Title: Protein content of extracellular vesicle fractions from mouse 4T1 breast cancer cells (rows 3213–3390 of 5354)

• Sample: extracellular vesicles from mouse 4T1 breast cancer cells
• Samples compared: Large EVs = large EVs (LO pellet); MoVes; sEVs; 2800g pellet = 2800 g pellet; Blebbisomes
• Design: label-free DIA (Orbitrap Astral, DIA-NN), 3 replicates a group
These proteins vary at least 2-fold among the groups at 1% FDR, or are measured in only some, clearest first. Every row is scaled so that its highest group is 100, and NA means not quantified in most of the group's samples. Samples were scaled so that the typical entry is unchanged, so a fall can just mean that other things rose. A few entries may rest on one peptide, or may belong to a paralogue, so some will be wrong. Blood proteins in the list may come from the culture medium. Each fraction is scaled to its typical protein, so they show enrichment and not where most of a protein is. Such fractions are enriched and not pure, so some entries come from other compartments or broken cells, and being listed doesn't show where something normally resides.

• Psma7 – Proteasome subunit alpha type-7 | Large EVs = 77, MoVes = 46, sEVs = 70, 2800g pellet = 100, Blebbisomes = 37
• Pi4k2a – Phosphatidylinositol 4-kinase type 2-alpha | Large EVs = 62, MoVes = 31, sEVs = 58, 2800g pellet = 56, Blebbisomes = 100
• Sh3d19 – SH3 domain-containing protein 19 | Large EVs = 41, MoVes = NA, sEVs = 100, 2800g pellet = 17, Blebbisomes = 26
• Acat2 – Acetyl-CoA acetyltransferase, cytosolic | Large EVs = 100, MoVes = 35, sEVs = 42, 2800g pellet = 96, Blebbisomes = 35
• Lrrc47 – Leucine-rich repeat-containing protein 47 | Large EVs = 93, MoVes = 19, sEVs = 69, 2800g pellet = 82, Blebbisomes = 100
• Kars1 – Lysine--tRNA ligase | Large EVs = 78, MoVes = 51, sEVs = 39, 2800g pellet = 100, Blebbisomes = 70
• Dsc2 – Desmocollin-2 | Large EVs = 20, MoVes = 100, sEVs = 15, 2800g pellet = 19, Blebbisomes = 11
• Gna13 – Guanine nucleotide-binding protein subunit alpha-13 | Large EVs = 67, MoVes = 57, sEVs = 100, 2800g pellet = 38, Blebbisomes = 86
• Cdc42bpa – Serine/threonine-protein kinase MRCK alpha | Large EVs = 40, MoVes = 31, sEVs = 100, 2800g pellet = 24, Blebbisomes = 34
• Dctn6 – Dynactin subunit 6 | Large EVs = 95, MoVes = 15, sEVs = 44, 2800g pellet = 100, Blebbisomes = 63
• Nectin4 – Nectin-4 | Large EVs = 17, MoVes = 30, sEVs = 100, 2800g pellet = 36, Blebbisomes = 26
• Tanc1 – Protein TANC1 | Large EVs = 65, MoVes = 20, sEVs = 100, 2800g pellet = 40, Blebbisomes = 41
• Sult1d1 – Sulfotransferase 1 family member D1 | Large EVs = 16, MoVes = NA, sEVs = 100, 2800g pellet = 8, Blebbisomes = NA
• Mzt2 – Mitotic-spindle organizing protein 2 | Large EVs = 18, MoVes = NA, sEVs = 100, 2800g pellet = 30, Blebbisomes = 18
• Cntfr – Ciliary neurotrophic factor receptor subunit alpha | Large EVs = 21, MoVes = 100, sEVs = 11, 2800g pellet = NA, Blebbisomes = NA
• Phlda2 – Pleckstrin homology-like domain family A member 2 | Large EVs = 21, MoVes = 32, sEVs = 100, 2800g pellet = NA, Blebbisomes = 30
• Atp11a – Phospholipid-transporting ATPase IH | Large EVs = 68, MoVes = 87, sEVs = 37, 2800g pellet = 63, Blebbisomes = 100
• Tram2 – Translocating chain-associated membrane protein 2 | Large EVs = 33, MoVes = 76, sEVs = NA, 2800g pellet = 78, Blebbisomes = 100
• Grk2 – Beta-adrenergic receptor kinase 1 | Large EVs = 100, MoVes = 50, sEVs = 100, 2800g pellet = 27, Blebbisomes = 99
• Tjp1 – Tight junction protein 1 | Large EVs = 54, MoVes = 90, sEVs = 58, 2800g pellet = 37, Blebbisomes = 100
• Map2k2 – Dual specificity mitogen-activated protein kinase kinase 2 | Large EVs = 100, MoVes = 30, sEVs = 95, 2800g pellet = 35, Blebbisomes = 87
• Ccdc134 – Coiled-coil domain-containing protein 134 | Large EVs = NA, MoVes = 100, sEVs = NA, 2800g pellet = 9, Blebbisomes = NA
• Nudcd2 – NudC domain-containing protein 2 | Large EVs = 100, MoVes = 30, sEVs = 90, 2800g pellet = 23, Blebbisomes = 76
• Ano8 – Anoctamin-8 | Large EVs = 41, MoVes = NA, sEVs = 12, 2800g pellet = 100, Blebbisomes = 22
• Arhgap18 – Rho GTPase-activating protein 18 | Large EVs = 100, MoVes = 36, sEVs = 84, 2800g pellet = 36, Blebbisomes = 32
• Depdc7 – DEP domain-containing protein 7 | Large EVs = 100, MoVes = 51, sEVs = 72, 2800g pellet = 13, Blebbisomes = 86
• Zdhhc8 – Palmitoyltransferase ZDHHC8 | Large EVs = 4, MoVes = NA, sEVs = 100, 2800g pellet = 22, Blebbisomes = 18
• Map4 – Microtubule-associated protein 4 | Large EVs = 100, MoVes = NA, sEVs = 19, 2800g pellet = 100, Blebbisomes = 44
• Itm2c – Integral membrane protein 2C | Large EVs = 32, MoVes = 27, sEVs = 100, 2800g pellet = 53, Blebbisomes = 35
• Fxyd5 – FXYD domain-containing ion transport regulator 5 | Large EVs = 43, MoVes = 100, sEVs = 29, 2800g pellet = 75, Blebbisomes = 52
• Polr2a – DNA-directed RNA polymerase II subunit RPB1 | Large EVs = 42, MoVes = 28, sEVs = 100, 2800g pellet = 33, Blebbisomes = 27
• Fam114a2 – Protein FAM114A2 | Large EVs = 100, MoVes = NA, sEVs = 35, 2800g pellet = 94, Blebbisomes = 24
• Nubpl – Iron-sulfur cluster transfer protein NUBPL | Large EVs = 21, MoVes = 27, sEVs = 8, 2800g pellet = 35, Blebbisomes = 100
• Magi1 – Membrane-associated guanylate kinase, WW and PDZ domain-containing protein 1 | Large EVs = 41, MoVes = 78, sEVs = 100, 2800g pellet = 24, Blebbisomes = 54
• Kdsr – 3-ketodihydrosphingosine reductase | Large EVs = 53, MoVes = 85, sEVs = 13, 2800g pellet = 100, Blebbisomes = 87
• Tut7 – Terminal uridylyltransferase 7 | Large EVs = 100, MoVes = 17, sEVs = 48, 2800g pellet = 19, Blebbisomes = 53
• Igf1r – Insulin-like growth factor 1 receptor | Large EVs = 56, MoVes = 100, sEVs = 74, 2800g pellet = 76, Blebbisomes = 32
• Ranbp10 – Ran-binding protein 10 | Large EVs = 51, MoVes = NA, sEVs = 100, 2800g pellet = 66, Blebbisomes = 26
• Rps6ka3 – Ribosomal protein S6 kinase alpha-3 | Large EVs = 100, MoVes = 27, sEVs = 83, 2800g pellet = 39, Blebbisomes = 53
• Mki67 – Proliferation marker protein Ki-67 | Large EVs = 49, MoVes = 100, sEVs = 53, 2800g pellet = 12, Blebbisomes = 13
• Skp1 – S-phase kinase-associated protein 1 | Large EVs = 96, MoVes = 39, sEVs = 48, 2800g pellet = 100, Blebbisomes = 58
• Ackr3 – Atypical chemokine receptor 3 | Large EVs = 10, MoVes = 32, sEVs = 100, 2800g pellet = 14, Blebbisomes = 27
• Psmb6 – Proteasome subunit beta type-6 | Large EVs = 67, MoVes = 46, sEVs = 80, 2800g pellet = 100, Blebbisomes = 34
• Bnip3 – BCL2/adenovirus E1B 19 kDa protein-interacting protein 3 | Large EVs = 17, MoVes = 61, sEVs = 28, 2800g pellet = 100, Blebbisomes = 39
• Lyar – Cell growth-regulating nucleolar protein | Large EVs = 60, MoVes = 17, sEVs = 100, 2800g pellet = 72, Blebbisomes = 49
• Tnfaip3 – Tumor necrosis factor alpha-induced protein 3 | Large EVs = 38, MoVes = 30, sEVs = 100, 2800g pellet = 24, Blebbisomes = 32
• Lima1 – LIM domain and actin-binding protein 1 | Large EVs = 97, MoVes = 30, sEVs = 31, 2800g pellet = 40, Blebbisomes = 100
• Rubcn – Run domain Beclin-1-interacting and cysteine-rich domain-containing protein | Large EVs = 12, MoVes = 100, sEVs = NA, 2800g pellet = 36, Blebbisomes = 44
• Wipi2 – WD repeat domain phosphoinositide-interacting protein 2 | Large EVs = 100, MoVes = 18, sEVs = 62, 2800g pellet = 32, Blebbisomes = 92
• Nudc – Nuclear migration protein nudC | Large EVs = 100, MoVes = 86, sEVs = 36, 2800g pellet = 89, Blebbisomes = 82
• Rhoa – Transforming protein RhoA | Large EVs = 82, MoVes = 39, sEVs = 100, 2800g pellet = 51, Blebbisomes = 67
• St13 – Hsc70-interacting protein | Large EVs = 100, MoVes = 38, sEVs = 91, 2800g pellet = 99, Blebbisomes = 54
• Tlnrd1 – Talin rod domain-containing protein 1 | Large EVs = 12, MoVes = NA, sEVs = 100, 2800g pellet = NA, Blebbisomes = NA
• Steap2 – Metalloreductase STEAP2 | Large EVs = 52, MoVes = 56, sEVs = 100, 2800g pellet = 28, Blebbisomes = 66
• Eri1 – 3'-5' exoribonuclease 1 | Large EVs = 60, MoVes = NA, sEVs = 30, 2800g pellet = 100, Blebbisomes = 52
• Epn2 – Epsin-2 | Large EVs = 30, MoVes = 91, sEVs = 100, 2800g pellet = 36, Blebbisomes = 37
• Rpa3 – Replication protein A 14 kDa subunit | Large EVs = 91, MoVes = 14, sEVs = 100, 2800g pellet = 36, Blebbisomes = 49
• Matn2 – Matrilin-2 | Large EVs = 13, MoVes = 100, sEVs = 13, 2800g pellet = 44, Blebbisomes = NA
• Ubl4a – Ubiquitin-like protein 4A | Large EVs = 93, MoVes = 22, sEVs = 34, 2800g pellet = 100, Blebbisomes = 47
• Blvra – Biliverdin reductase A | Large EVs = 100, MoVes = 26, sEVs = 94, 2800g pellet = 56, Blebbisomes = 38
• Pik3c2a – Phosphatidylinositol 4-phosphate 3-kinase C2 domain-containing subunit alpha | Large EVs = 100, MoVes = 27, sEVs = 68, 2800g pellet = 46, Blebbisomes = 63
• Ap3s1 – AP-3 complex subunit sigma-1 | Large EVs = 88, MoVes = NA, sEVs = 31, 2800g pellet = 100, Blebbisomes = 70
• St6galnac4 – Alpha-N-acetyl-neuraminyl-2,3-beta-galactosyl-1,3-N-acetyl-galactosaminide alpha-2,6-sialyltransferase | Large EVs = 15, MoVes = 100, sEVs = 18, 2800g pellet = 29, Blebbisomes = 34
• Prdx2 – Peroxiredoxin-2 | Large EVs = 100, MoVes = 45, sEVs = 28, 2800g pellet = 84, Blebbisomes = 48
• Tmem106c – Transmembrane protein 106C | Large EVs = 11, MoVes = 100, sEVs = 19, 2800g pellet = 20, Blebbisomes = NA
• Tgfb3 – Transforming growth factor beta-3 proprotein | Large EVs = 33, MoVes = 100, sEVs = 16, 2800g pellet = 69, Blebbisomes = 19
• Smchd1 – Structural maintenance of chromosomes flexible hinge domain-containing protein 1 | Large EVs = 36, MoVes = 38, sEVs = 100, 2800g pellet = 17, Blebbisomes = 32
• Slc25a42 – Mitochondrial coenzyme A transporter SLC25A42 | Large EVs = 19, MoVes = 76, sEVs = NA, 2800g pellet = 100, Blebbisomes = 77
• Dnajb14 – DnaJ homolog subfamily B member 14 | Large EVs = 8, MoVes = 58, sEVs = 32, 2800g pellet = 35, Blebbisomes = 100
• Adam17 – Disintegrin and metalloproteinase domain-containing protein 17 | Large EVs = 48, MoVes = 76, sEVs = 100, 2800g pellet = 69, Blebbisomes = 33
• Tnfrsf1a – Tumor necrosis factor receptor superfamily member 1A | Large EVs = 21, MoVes = 79, sEVs = 100, 2800g pellet = 20, Blebbisomes = NA
• Lsm12 – Protein LSM12 | Large EVs = 100, MoVes = 15, sEVs = 95, 2800g pellet = 76, Blebbisomes = 63
• Eif2ak3 – Eukaryotic translation initiation factor 2-alpha kinase 3 | Large EVs = 43, MoVes = 100, sEVs = 19, 2800g pellet = 40, Blebbisomes = 33
• Q9D8L0 – Uncharacterized protein C11orf52 homolog | Large EVs = 29, MoVes = NA, sEVs = 100, 2800g pellet = 21, Blebbisomes = NA
• Galnt11 – Polypeptide N-acetylgalactosaminyltransferase 11 | Large EVs = 20, MoVes = 78, sEVs = 15, 2800g pellet = 100, Blebbisomes = NA
• Ptprf – Receptor-type tyrosine-protein phosphatase F | Large EVs = 35, MoVes = 100, sEVs = 98, 2800g pellet = 50, Blebbisomes = 36
• Rnpep – Aminopeptidase B | Large EVs = 100, MoVes = 49, sEVs = 45, 2800g pellet = 65, Blebbisomes = 37
• Rpf2 – Ribosome production factor 2 homolog | Large EVs = 41, MoVes = NA, sEVs = 100, 2800g pellet = 74, Blebbisomes = 19
• Btd – Biotinidase | Large EVs = 20, MoVes = 100, sEVs = NA, 2800g pellet = 24, Blebbisomes = NA
• Arhgef40 – Rho guanine nucleotide exchange factor 40 | Large EVs = 98, MoVes = 25, sEVs = 100, 2800g pellet = 38, Blebbisomes = 56
• Strn – Striatin | Large EVs = 100, MoVes = 28, sEVs = 100, 2800g pellet = 86, Blebbisomes = 41
• Rbbp7 – Histone-binding protein RBBP7 | Large EVs = 56, MoVes = 20, sEVs = 100, 2800g pellet = 33, Blebbisomes = 48
• Vma12 – Vacuolar ATPase assembly protein VMA12 | Large EVs = 36, MoVes = NA, sEVs = NA, 2800g pellet = 100, Blebbisomes = 19
• Pomgnt2 – Protein O-linked-mannose beta-1,4-N-acetylglucosaminyltransferase 2 | Large EVs = 30, MoVes = 96, sEVs = 28, 2800g pellet = 100, Blebbisomes = 57
• Ldha – L-lactate dehydrogenase A chain | Large EVs = 100, MoVes = 75, sEVs = 39, 2800g pellet = 96, Blebbisomes = 56
• Drg2 – Developmentally-regulated GTP-binding protein 2 | Large EVs = 100, MoVes = 24, sEVs = 71, 2800g pellet = 28, Blebbisomes = 83
• Prpf38a – Pre-mRNA-splicing factor 38A | Large EVs = 50, MoVes = NA, sEVs = 100, 2800g pellet = 23, Blebbisomes = 47
• Stk24 – Serine/threonine-protein kinase 24 | Large EVs = 71, MoVes = 45, sEVs = 100, 2800g pellet = 35, Blebbisomes = 43
• Dnajc25 – DnaJ homolog subfamily C member 25 | Large EVs = 20, MoVes = 13, sEVs = NA, 2800g pellet = 41, Blebbisomes = 100
• Tor2a – Torsin-2A | Large EVs = 19, MoVes = 100, sEVs = 25, 2800g pellet = 34, Blebbisomes = 61
• Eml3 – Echinoderm microtubule-associated protein-like 3 | Large EVs = 85, MoVes = 8, sEVs = 45, 2800g pellet = 100, Blebbisomes = 26
• Adprh – ADP-ribosylhydrolase ARH1 | Large EVs = 84, MoVes = 40, sEVs = 100, 2800g pellet = 27, Blebbisomes = 44
• Q8C3W1 – Uncharacterized protein C1orf198 homolog | Large EVs = 38, MoVes = NA, sEVs = 100, 2800g pellet = 13, Blebbisomes = 19
• Adss2 – Adenylosuccinate synthetase isozyme 2 | Large EVs = 100, MoVes = 39, sEVs = 59, 2800g pellet = 91, Blebbisomes = 72
• Phax – Phosphorylated adapter RNA export protein | Large EVs = 100, MoVes = 18, sEVs = 56, 2800g pellet = 87, Blebbisomes = 43
• Sf3a1 – Splicing factor 3A subunit 1 | Large EVs = 100, MoVes = 13, sEVs = 62, 2800g pellet = 84, Blebbisomes = 26
• Tnfrsf10b – Tumor necrosis factor receptor superfamily member 10B | Large EVs = 47, MoVes = 41, sEVs = 100, 2800g pellet = 39, Blebbisomes = 27
• Tsr1 – Pre-rRNA-processing protein TSR1 homolog | Large EVs = 49, MoVes = NA, sEVs = 100, 2800g pellet = 26, Blebbisomes = 51
• Lpp – Lipoma-preferred partner homolog | Large EVs = 33, MoVes = 24, sEVs = 100, 2800g pellet = 17, Blebbisomes = 48
• Atxn10 – Ataxin-10 | Large EVs = 98, MoVes = 35, sEVs = 73, 2800g pellet = 50, Blebbisomes = 100
• Cap1 – Adenylyl cyclase-associated protein 1 | Large EVs = 82, MoVes = 74, sEVs = 37, 2800g pellet = 100, Blebbisomes = 63
• G6pdx – Glucose-6-phosphate 1-dehydrogenase X | Large EVs = 100, MoVes = 35, sEVs = 78, 2800g pellet = 98, Blebbisomes = 42
• Exosc5 – Exosome complex component RRP46 | Large EVs = 100, MoVes = NA, sEVs = 79, 2800g pellet = 59, Blebbisomes = 26
• Hdac6 – Protein deacetylase HDAC6 | Large EVs = 100, MoVes = 11, sEVs = 100, 2800g pellet = 88, Blebbisomes = 50
• Ptrh1 – Probable peptidyl-tRNA hydrolase | Large EVs = 11, MoVes = NA, sEVs = NA, 2800g pellet = NA, Blebbisomes = 100
• Ahcyl1 – S-adenosylhomocysteine hydrolase-like protein 1 | Large EVs = 100, MoVes = 34, sEVs = 89, 2800g pellet = 46, Blebbisomes = 54
• H2bc26 – Histone H2B type 3-B | Large EVs = 17, MoVes = NA, sEVs = 100, 2800g pellet = 28, Blebbisomes = 91
• Ap2a1 – AP-2 complex subunit alpha-1 | Large EVs = 53, MoVes = 91, sEVs = 40, 2800g pellet = 55, Blebbisomes = 100
• Slc4a7 – Sodium bicarbonate cotransporter 3 | Large EVs = 34, MoVes = 100, sEVs = 45, 2800g pellet = 32, Blebbisomes = 35
• Metrnl – Meteorin-like protein | Large EVs = 40, MoVes = 69, sEVs = 100, 2800g pellet = 13, Blebbisomes = 43
• Rb1cc1 – RB1-inducible coiled-coil protein 1 | Large EVs = 49, MoVes = 100, sEVs = 20, 2800g pellet = 48, Blebbisomes = 47
• Fkbp5 – Peptidyl-prolyl cis-trans isomerase FKBP5 | Large EVs = 68, MoVes = NA, sEVs = 100, 2800g pellet = 27, Blebbisomes = 35
• Nsfl1c – NSFL1 cofactor p47 | Large EVs = 100, MoVes = 41, sEVs = 41, 2800g pellet = 89, Blebbisomes = 51
• Insr – Insulin receptor | Large EVs = 45, MoVes = 100, sEVs = 45, 2800g pellet = 49, Blebbisomes = 36
• Hsd11b1 – 11-beta-hydroxysteroid dehydrogenase 1 | Large EVs = 36, MoVes = 80, sEVs = 20, 2800g pellet = 100, Blebbisomes = 68
• Chsy1 – Chondroitin sulfate synthase 1 | Large EVs = 21, MoVes = 100, sEVs = 38, 2800g pellet = 51, Blebbisomes = 44
• Fas – Tumor necrosis factor receptor superfamily member 6 | Large EVs = 76, MoVes = 16, sEVs = 44, 2800g pellet = 100, Blebbisomes = 56
• Ift25 – Intraflagellar transport protein 25 homolog | Large EVs = 41, MoVes = 100, sEVs = 20, 2800g pellet = 24, Blebbisomes = 33
• Wdr46 – WD repeat-containing protein 46 | Large EVs = 23, MoVes = NA, sEVs = 100, 2800g pellet = 31, Blebbisomes = 26
• Epcam – Epithelial cell adhesion molecule | Large EVs = 59, MoVes = 98, sEVs = 100, 2800g pellet = 74, Blebbisomes = 37
• Myo5b – Unconventional myosin-Vb | Large EVs = 66, MoVes = 100, sEVs = 20, 2800g pellet = 72, Blebbisomes = 24
• Cx3cl1 – Fractalkine | Large EVs = 31, MoVes = 34, sEVs = 33, 2800g pellet = 100, Blebbisomes = 17
• Gnao1 – Guanine nucleotide-binding protein G(o) subunit alpha | Large EVs = NA, MoVes = NA, sEVs = 100, 2800g pellet = NA, Blebbisomes = 26
• Ccdc50 – Coiled-coil domain-containing protein 50 | Large EVs = 32, MoVes = 42, sEVs = 100, 2800g pellet = 17, Blebbisomes = 36
• Triobp – TRIO and F-actin-binding protein | Large EVs = 100, MoVes = 27, sEVs = 64, 2800g pellet = 72, Blebbisomes = 72
• Gfm2 – Ribosome-releasing factor 2, mitochondrial | Large EVs = 11, MoVes = 23, sEVs = 40, 2800g pellet = 14, Blebbisomes = 100
• Mapre1 – Microtubule-associated protein RP/EB family member 1 | Large EVs = 71, MoVes = 45, sEVs = 33, 2800g pellet = 50, Blebbisomes = 100
• Zng1 – Zinc-regulated GTPase metalloprotein activator 1 | Large EVs = 100, MoVes = 13, sEVs = 63, 2800g pellet = 43, Blebbisomes = 39
• Hip1 – Huntingtin-interacting protein 1 | Large EVs = 85, MoVes = 27, sEVs = 71, 2800g pellet = 46, Blebbisomes = 100
• Gnpnat1 – Glucosamine 6-phosphate N-acetyltransferase | Large EVs = 45, MoVes = 12, sEVs = 100, 2800g pellet = 25, Blebbisomes = 31
• Rapgef2 – Rap guanine nucleotide exchange factor 2 | Large EVs = 63, MoVes = NA, sEVs = 11, 2800g pellet = 100, Blebbisomes = 19
• Gnai2 – Guanine nucleotide-binding protein G(i) subunit alpha-2 | Large EVs = 64, MoVes = 50, sEVs = 100, 2800g pellet = 39, Blebbisomes = 48
• Ppp1ca – Serine/threonine-protein phosphatase PP1-alpha catalytic subunit | Large EVs = 100, MoVes = 37, sEVs = 100, 2800g pellet = 46, Blebbisomes = 89
• Slc7a5 – Large neutral amino acids transporter small subunit 1 | Large EVs = 57, MoVes = 100, sEVs = 35, 2800g pellet = 72, Blebbisomes = 55
• Atf6 – Cyclic AMP-dependent transcription factor ATF-6 alpha | Large EVs = 13, MoVes = 45, sEVs = NA, 2800g pellet = 17, Blebbisomes = 100
• Necap2 – Adaptin ear-binding coat-associated protein 2 | Large EVs = 100, MoVes = 13, sEVs = 72, 2800g pellet = 64, Blebbisomes = 39
• Man2c1 – Alpha-mannosidase 2C1 | Large EVs = 85, MoVes = 12, sEVs = 35, 2800g pellet = 100, Blebbisomes = 20
• Frs2 – Fibroblast growth factor receptor substrate 2 | Large EVs = 20, MoVes = 36, sEVs = 100, 2800g pellet = 11, Blebbisomes = 21
• Eps15 – Epidermal growth factor receptor substrate 15 | Large EVs = 100, MoVes = 33, sEVs = 54, 2800g pellet = 65, Blebbisomes = 49
• Tmbim1 – Protein lifeguard 3 | Large EVs = 18, MoVes = NA, sEVs = 100, 2800g pellet = 27, Blebbisomes = 19
• Lyset – Lysosomal enzyme trafficking factor | Large EVs = 12, MoVes = 100, sEVs = 20, 2800g pellet = 28, Blebbisomes = 44
• Lrch3 – DISP complex protein LRCH3 | Large EVs = 86, MoVes = 21, sEVs = 62, 2800g pellet = 34, Blebbisomes = 100
• Dapk3 – Death-associated protein kinase 3 | Large EVs = 100, MoVes = 17, sEVs = 52, 2800g pellet = 55, Blebbisomes = 92
• Gprc5a – Retinoic acid-induced protein 3 | Large EVs = 71, MoVes = 69, sEVs = 100, 2800g pellet = 38, Blebbisomes = 35
• Ints6 – Integrator complex subunit 6 | Large EVs = 31, MoVes = NA, sEVs = 100, 2800g pellet = 36, Blebbisomes = 16
• Upf1 – Regulator of nonsense transcripts 1 | Large EVs = 100, MoVes = 38, sEVs = 61, 2800g pellet = 55, Blebbisomes = 76
• Pgam1 – Phosphoglycerate mutase 1 | Large EVs = 100, MoVes = 74, sEVs = 39, 2800g pellet = 76, Blebbisomes = 54
• Nvl – Nuclear valosin-containing protein-like | Large EVs = 55, MoVes = NA, sEVs = 100, 2800g pellet = 22, Blebbisomes = 32
• Epb41l1 – Band 4.1-like protein 1 | Large EVs = 58, MoVes = 47, sEVs = 100, 2800g pellet = 35, Blebbisomes = 34
• Slc38a2 – Sodium-coupled neutral amino acid symporter 2 | Large EVs = 42, MoVes = 84, sEVs = 100, 2800g pellet = 48, Blebbisomes = 33
• Mrpl2 – Large ribosomal subunit protein uL2m | Large EVs = 7, MoVes = 100, sEVs = 11, 2800g pellet = 14, Blebbisomes = 75
• Nccrp1 – F-box only protein 50 | Large EVs = 14, MoVes = 100, sEVs = 8, 2800g pellet = 28, Blebbisomes = 37
• Wdr5 – WD repeat-containing protein 5 | Large EVs = 75, MoVes = 43, sEVs = 69, 2800g pellet = 100, Blebbisomes = 33
• Trim25 – E3 ubiquitin/ISG15 ligase TRIM25 | Large EVs = 100, MoVes = NA, sEVs = 33, 2800g pellet = 93, Blebbisomes = 39
• Atp6v1f – V-type proton ATPase subunit F | Large EVs = 73, MoVes = 28, sEVs = 28, 2800g pellet = 100, Blebbisomes = 69
• Frg1 – Protein FRG1 | Large EVs = 66, MoVes = 25, sEVs = 100, 2800g pellet = 52, Blebbisomes = 25
• Arhgap17 – Rho GTPase-activating protein 17 | Large EVs = 100, MoVes = 30, sEVs = 69, 2800g pellet = 46, Blebbisomes = 58
• Ankle1 – Ankyrin repeat and LEM domain-containing protein 1 | Large EVs = 17, MoVes = 61, sEVs = NA, 2800g pellet = 22, Blebbisomes = 100
• Capza1 – F-actin-capping protein subunit alpha-1 | Large EVs = 47, MoVes = 100, sEVs = 38, 2800g pellet = 57, Blebbisomes = 58
• Enoph1 – Enolase-phosphatase E1 | Large EVs = 47, MoVes = 100, sEVs = 28, 2800g pellet = 30, Blebbisomes = 56
• Dnajb1 – DnaJ homolog subfamily B member 1 | Large EVs = 88, MoVes = 28, sEVs = 100, 2800g pellet = 56, Blebbisomes = 90
• Tpcn1 – Two pore calcium channel protein 1 | Large EVs = 35, MoVes = 25, sEVs = 30, 2800g pellet = 100, Blebbisomes = 34
• Smad2 – Mothers against decapentaplegic homolog 2 | Large EVs = 67, MoVes = 22, sEVs = 100, 2800g pellet = 18, Blebbisomes = 36
• Vcan – Versican core protein | Large EVs = NA, MoVes = NA, sEVs = 100, 2800g pellet = 7, Blebbisomes = NA
• Luzp1 – Leucine zipper protein 1 | Large EVs = 100, MoVes = NA, sEVs = 17, 2800g pellet = 74, Blebbisomes = 98
• Mapk1 – Mitogen-activated protein kinase 1 | Large EVs = 100, MoVes = 31, sEVs = 69, 2800g pellet = 72, Blebbisomes = 69
• Ppp1r12b – Protein phosphatase 1 regulatory subunit 12B | Large EVs = 100, MoVes = 75, sEVs = 30, 2800g pellet = 87, Blebbisomes = 90
• Arln – Sarcoplasmic/endoplasmic reticulum calcium ATPase regulator ARLN | Large EVs = 8, MoVes = NA, sEVs = NA, 2800g pellet = 36, Blebbisomes = 100
• Csnk1d – Casein kinase I isoform delta | Large EVs = 82, MoVes = 13, sEVs = 85, 2800g pellet = 64, Blebbisomes = 100
• Ggcx – Vitamin K-dependent gamma-carboxylase | Large EVs = 24, MoVes = 72, sEVs = NA, 2800g pellet = 100, Blebbisomes = 85
• Thoc1 – THO complex subunit 1 | Large EVs = 52, MoVes = NA, sEVs = 100, 2800g pellet = 65, Blebbisomes = 19
• Rdx – Radixin | Large EVs = 72, MoVes = 100, sEVs = 42, 2800g pellet = 41, Blebbisomes = 53
• Ints4 – Integrator complex subunit 4 | Large EVs = 26, MoVes = NA, sEVs = 100, 2800g pellet = 15, Blebbisomes = 35
• Usp43 – Ubiquitin carboxyl-terminal hydrolase 43 | Large EVs = 39, MoVes = 32, sEVs = 100, 2800g pellet = 23, Blebbisomes = 62
• Tmem161b – Transmembrane protein 161B | Large EVs = 22, MoVes = 100, sEVs = 59, 2800g pellet = 60, Blebbisomes = 20
• Micu3 – Calcium uptake protein 3, mitochondrial | Large EVs = 18, MoVes = NA, sEVs = NA, 2800g pellet = 74, Blebbisomes = 100
• Ecsit – Evolutionarily conserved signaling intermediate in Toll pathway, mitochondrial | Large EVs = 8, MoVes = 100, sEVs = 32, 2800g pellet = 37, Blebbisomes = 82
• Hpf1 – Histone PARylation factor 1 | Large EVs = 81, MoVes = 22, sEVs = 100, 2800g pellet = 52, Blebbisomes = 58